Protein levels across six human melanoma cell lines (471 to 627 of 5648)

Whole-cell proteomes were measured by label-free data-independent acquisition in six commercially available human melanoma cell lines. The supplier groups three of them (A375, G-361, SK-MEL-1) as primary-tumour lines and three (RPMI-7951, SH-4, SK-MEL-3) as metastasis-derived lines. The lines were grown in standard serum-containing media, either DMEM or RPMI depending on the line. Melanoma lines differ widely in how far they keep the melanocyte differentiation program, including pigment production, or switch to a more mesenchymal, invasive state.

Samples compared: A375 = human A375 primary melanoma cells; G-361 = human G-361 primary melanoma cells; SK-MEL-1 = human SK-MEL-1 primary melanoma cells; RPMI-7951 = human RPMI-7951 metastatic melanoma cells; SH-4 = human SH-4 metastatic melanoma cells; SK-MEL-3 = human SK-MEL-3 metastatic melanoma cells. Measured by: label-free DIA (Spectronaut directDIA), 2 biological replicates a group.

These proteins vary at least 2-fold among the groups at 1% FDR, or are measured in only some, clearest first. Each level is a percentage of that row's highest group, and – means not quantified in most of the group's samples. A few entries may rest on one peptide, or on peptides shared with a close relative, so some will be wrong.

Gene name	Name	A375	G-361	SK-MEL-1	RPMI-7951	SH-4	SK-MEL-3
PLOD3	Multifunctional procollagen lysine hydroxylase and glycosyltransferase LH3	77	50	12	87	58	100
AMOTL1	Angiomotin-like protein 1	100	13	30	26	7	11
F3	Tissue factor	–	1	–	100	6	8
ATAD1	Outer mitochondrial transmembrane helix translocase	100	31	88	6	70	70
SLC4A2	Anion exchange protein 2	4	25	16	3	7	100
LIMD2	LIM domain-containing protein 2	9	20	33	11	17	100
OSTM1	Osteopetrosis-associated transmembrane protein 1	8	47	35	11	14	100
ADGRV1	Adhesion G-protein coupled receptor V1	100	–	–	4	–	–
GNAI1	Guanine nucleotide-binding protein G(i) subunit alpha-1	9	28	35	9	100	56
ANO6	Anoctamin-6	60	38	6	100	52	81
ITGB5	Integrin beta-5	13	12	7	88	100	24
SRC	Proto-oncogene tyrosine-protein kinase Src	23	19	100	9	46	35
MYH9	Myosin-9	14	40	26	100	12	30
S100B	Protein S100-B	13	51	31	10	25	100
PTRH1	Peptidyl-tRNA hydrolase	10	100	21	27	37	28
LACTB	Serine beta-lactamase-like protein LACTB, mitochondrial	7	96	25	56	21	100
WIPF1	WAS/WASL-interacting protein family member 1	46	15	100	73	11	63
KANK2	KN motif and ankyrin repeat domain-containing protein 2	16	17	12	100	9	12
GMPR	GMP reductase 1	8	32	100	14	10	51
MCC	Colorectal mutant cancer protein	9	17	54	7	47	100
CCDC61	Centrosomal protein CCDC61	31	4	67	100	34	14
WDR91	WD repeat-containing protein 91	22	22	30	11	42	100
HMGA2	High mobility group protein HMGI-C	100	99	23	38	16	9
STOM	Stomatin	9	28	15	7	58	100
HSDL1	Inactive hydroxysteroid dehydrogenase-like protein 1	11	25	100	7	31	12
NDC80	Kinetochore protein NDC80 homolog	10	45	63	100	74	29
PIR	Pirin	13	28	37	8	100	41
LMO7	LIM domain only protein 7	13	12	33	100	32	10
COBLL1	Cordon-bleu protein-like 1	33	34	100	8	55	52
PNPLA4	Patatin-like phospholipase domain-containing protein 4	–	69	63	6	72	100
ENOSF1	Mitochondrial enolase superfamily member 1	10	100	13	7	31	42
L1RE1	LINE-1 retrotransposable element ORF1 protein	100	25	7	38	–	<1
DPF3	Zinc finger protein DPF3	6	–	4	100	–	–
CALCOCO1	Calcium-binding and coiled-coil domain-containing protein 1	81	58	8	100	9	56
GSTM2	Glutathione S-transferase Mu 2	45	100	37	38	6	42
KCTD7	BTB/POZ domain-containing protein KCTD7	8	65	100	14	41	67
CA14	Carbonic anhydrase 14	12	5	38	18	16	100
FABP7	Fatty acid-binding protein, brain	31	2	5	8	6	100
GNB4	Guanine nucleotide-binding protein subunit beta-4	29	51	6	100	28	29
PLSCR4	Phospholipid scramblase 4	7	14	6	52	–	100
CD320	CD320 antigen	13	28	38	11	86	100
SVIP	Small VCP/p97-interacting protein	7	44	100	13	54	71
NDRG2	Protein NDRG2	41	35	63	9	100	20
HLA-B	HLA class I histocompatibility antigen, B alpha chain	8	15	14	100	33	37
MTA1	Metastasis-associated protein MTA1	86	67	12	100	53	44
GAMT	Guanidinoacetate N-methyltransferase	86	98	78	10	100	62
NUP210	Nuclear pore membrane glycoprotein 210	16	35	36	3	100	27
PTBP2	Polypyrimidine tract-binding protein 2	35	8	7	100	10	23
CRTAP	Cartilage-associated protein	31	37	11	100	27	50
STIM2	Stromal interaction molecule 2	7	2	100	17	10	11
ZC3HAV1L	Zinc finger CCCH-type antiviral protein 1-like	7	5	37	28	42	100
UBA7	Ubiquitin-like modifier-activating enzyme 7	18	27	5	100	10	17
ASRGL1	Isoaspartyl peptidase/L-asparaginase	8	100	15	12	46	35
AFAP1	Actin filament-associated protein 1	66	5	55	100	38	4
STXBP1	Syntaxin-binding protein 1	11	69	55	11	36	100
SLFN11	Schlafen family member 11	38	–	100	53	50	1
PI15	Peptidase inhibitor 15	2	4	4	–	25	100
AURKA	Aurora kinase A	8	25	100	44	69	80
TXNIP	Thioredoxin-interacting protein	100	61	3	38	15	29
H6PD	GDH/6PGL endoplasmic bifunctional protein	100	47	10	93	44	32
NR2F1	COUP transcription factor 1	44	16	18	100	9	38
SHMT1	Serine hydroxymethyltransferase, cytosolic	100	26	43	12	71	83
TRIM21	E3 ubiquitin-protein ligase TRIM21	11	52	17	41	15	100
PTTG1IP	Pituitary tumor-transforming gene 1 protein-interacting protein	5	48	80	15	23	100
HMGN5	High mobility group nucleosome-binding domain-containing protein 5	20	55	24	24	8	100
EPDR1	Mammalian ependymin-related protein 1	8	41	25	19	14	100
SEC24D	Protein transport protein Sec24D	29	56	10	100	16	28
CARD16	Caspase recruitment domain-containing protein 16	5	100	–	21	–	83
S100A10	Protein S100-A10	25	27	16	100	14	71
JUNB	Transcription factor JunB	100	16	13	43	9	12
MLPH	Melanophilin	10	100	64	10	45	48
PHLDA3	Pleckstrin homology-like domain family A member 3	40	58	37	13	100	9
TSPAN4	Tetraspanin-4	9	39	55	28	100	96
NDFIP2	NEDD4 family-interacting protein 2	24	100	98	7	18	90
ATP6V1G2	V-type proton ATPase subunit G 2	9	56	56	11	26	100
GAS7	Growth arrest-specific protein 7	62	20	9	43	6	100
NOL4L	Nucleolar protein 4-like	87	63	100	95	11	74
SGK1	Serine/threonine-protein kinase Sgk1	10	100	23	9	53	94
FKBP7	Peptidyl-prolyl cis-trans isomerase FKBP7	16	34	11	96	17	100
PTTG1	Securin	6	4	54	9	100	44
LMCD1	LIM and cysteine-rich domains protein 1	100	71	14	71	11	60
WDFY1	WD repeat and FYVE domain-containing protein 1	11	76	88	25	64	100
TRIM2	Tripartite motif-containing protein 2	39	21	30	12	10	100
MSMO1	Methylsterol monooxygenase 1	7	32	54	59	100	97
MDM4	Protein Mdm4	100	4	–	9	40	2
PTGES	Prostaglandin E synthase	100	2	–	13	1	–
TNFRSF10B	Tumor necrosis factor receptor superfamily member 10B	27	37	53	21	9	100
UBE2T	Ubiquitin-conjugating enzyme E2 T	12	19	43	12	100	54
RELL1	RELT-like protein 1	14	1	100	9	14	7
HPCAL1	Hippocalcin-like protein 1	88	22	80	100	17	14
LGALS3BP	Galectin-3-binding protein	9	26	33	15	38	100
AHNAK	Neuroblast differentiation-associated protein AHNAK	36	19	16	100	13	45
TSPYL1	Testis-specific Y-encoded-like protein 1	31	100	33	61	10	89
TRAK2	Trafficking kinesin-binding protein 2	100	23	42	6	45	25
ADAM9	Disintegrin and metalloproteinase domain-containing protein 9	17	11	44	58	100	33
FBXO2	F-box only protein 2	57	100	75	40	6	59
COL15A1	Collagen alpha-1(XV) chain	4	–	12	100	8	<1
DHRS11	Dehydrogenase/reductase SDR family member 11	100	94	36	19	95	11
BACC1	BPTF-associated chromatin complex component 1	53	7	44	100	50	26
PRXL2A	Peroxiredoxin-like 2A	14	27	100	9	71	41
DNAJC15	DnaJ homolog subfamily C member 15	7	15	100	31	25	4
DPYSL2	Dihydropyrimidinase-related protein 2	34	26	13	100	32	45
FKBP11	Peptidyl-prolyl cis-trans isomerase FKBP11	8	11	5	25	21	100
IRF9	Interferon regulatory factor 9	17	11	23	65	8	100
VARS2	Valine--tRNA ligase, mitochondrial	19	22	100	11	67	18
SORCS1	VPS10 domain-containing receptor SorCS1	100	3	25	38	12	47
METTL26	Methyltransferase-like 26	100	31	72	36	58	11
HOXB9	Homeobox protein Hox-B9	100	4	–	17	18	22
GPRC5C	G-protein coupled receptor family C group 5 member C	29	49	–	87	100	3
ACADS	Short-chain specific acyl-CoA dehydrogenase, mitochondrial	9	24	100	18	25	21
ID1	DNA-binding protein inhibitor ID-1	100	3	–	78	18	5
TSPAN31	Tetraspanin-31	100	17	33	14	13	21
TGFA	Protransforming growth factor alpha	100	3	–	–	–	–
PURB	Transcriptional regulator protein Pur-beta	58	62	35	83	13	100
ANKHD1	Ankyrin repeat and KH domain-containing protein 1	22	8	10	100	14	12
HLA-DMB	HLA class II histocompatibility antigen, DM beta chain	100	7	2	18	38	61
VAT1	Synaptic vesicle membrane protein VAT-1 homolog	13	66	86	16	100	89
CTSF	Cathepsin F	20	16	29	15	11	100
DGKA	Diacylglycerol kinase alpha	100	9	18	78	20	30
SMIM20	Small integral membrane protein 20	59	24	100	47	8	43
CDCP1	CUB domain-containing protein 1	41	1	41	100	19	4
FN1	Fibronectin	4	12	33	100	5	74
TAGLN	Transgelin	<1	1	<1	100	3	1
TSPAN13	Tetraspanin-13	100	17	7	10	6	13
HUWE1	E3 ubiquitin-protein ligase HUWE1	100	46	39	67	67	12
EDIL3	EGF-like repeat and discoidin I-like domain-containing protein 3	6	8	100	43	6	<1
ITGAV	Integrin alpha-V	35	11	31	100	67	26
ST6GALNAC3	Alpha-N-acetylgalactosaminide alpha-2,6-sialyltransferase 3	12	29	22	<1	100	31
SEPTIN5	Septin-5	34	29	76	11	100	64
SCFD2	Sec1 family domain-containing protein 2	12	74	61	100	71	46
MOXD1	DBH-like monooxygenase protein 1	12	7	18	100	7	54
ANXA6	Annexin A6	12	30	67	65	52	100
CA8	Carbonic anhydrase-related protein	–	91	100	12	55	29
PLEKHA2	Pleckstrin homology domain-containing family A member 2	3	11	19	14	100	7
SMPD1	Sphingomyelin phosphodiesterase	13	81	100	64	79	92
APMAP	Adipocyte plasma membrane-associated protein	19	30	7	58	30	100
GLS	Glutaminase kidney isoform, mitochondrial	10	78	98	50	100	82
CSTB	Cystatin-B	14	100	67	11	36	69
OLFML2A	Olfactomedin-like protein 2A	–	47	–	100	18	2
PDK4	[Pyruvate dehydrogenase (acetyl-transferring)] kinase isozyme 4, mitochondrial	29	100	2	–	48	4
TRIM63	E3 ubiquitin-protein ligase TRIM63	11	21	10	100	14	35
MVP	Major vault protein	48	19	73	100	14	77
BIN3	Bridging integrator 3	29	10	11	100	13	16
ENPP1	Ectonucleotide pyrophosphatase/phosphodiesterase family member 1	10	18	10	100	22	52
KDM4B	Lysine-specific demethylase 4B	16	10	9	44	100	7
USP11	Ubiquitin carboxyl-terminal hydrolase 11	100	39	15	89	14	66
GSTT2/GSTT2B	Glutathione S-transferase theta-2	27	68	38	100	3	19
ALCAM	CD166 antigen	16	14	34	85	100	7
LOXL3	Lysyl oxidase homolog 3	20	3	2	59	100	5
EPHX2	Bifunctional epoxide hydrolase 2	7	43	13	12	100	27
CTSL	Procathepsin L	28	100	12	20	10	21
HTRA1	Serine protease HTRA1	12	35	7	100	33	39
SUMF2	Inactive C-alpha-formylglycine-generating enzyme 2	38	55	14	31	19	100
RNF24	RING finger protein 24	–	24	7	–	3	100
NDFIP1	NEDD4 family-interacting protein 1	12	51	100	8	29	95
ITGB1	Integrin beta-1	14	12	11	100	28	12
DHPS	Deoxyhypusine synthase	100	11	38	23	30	20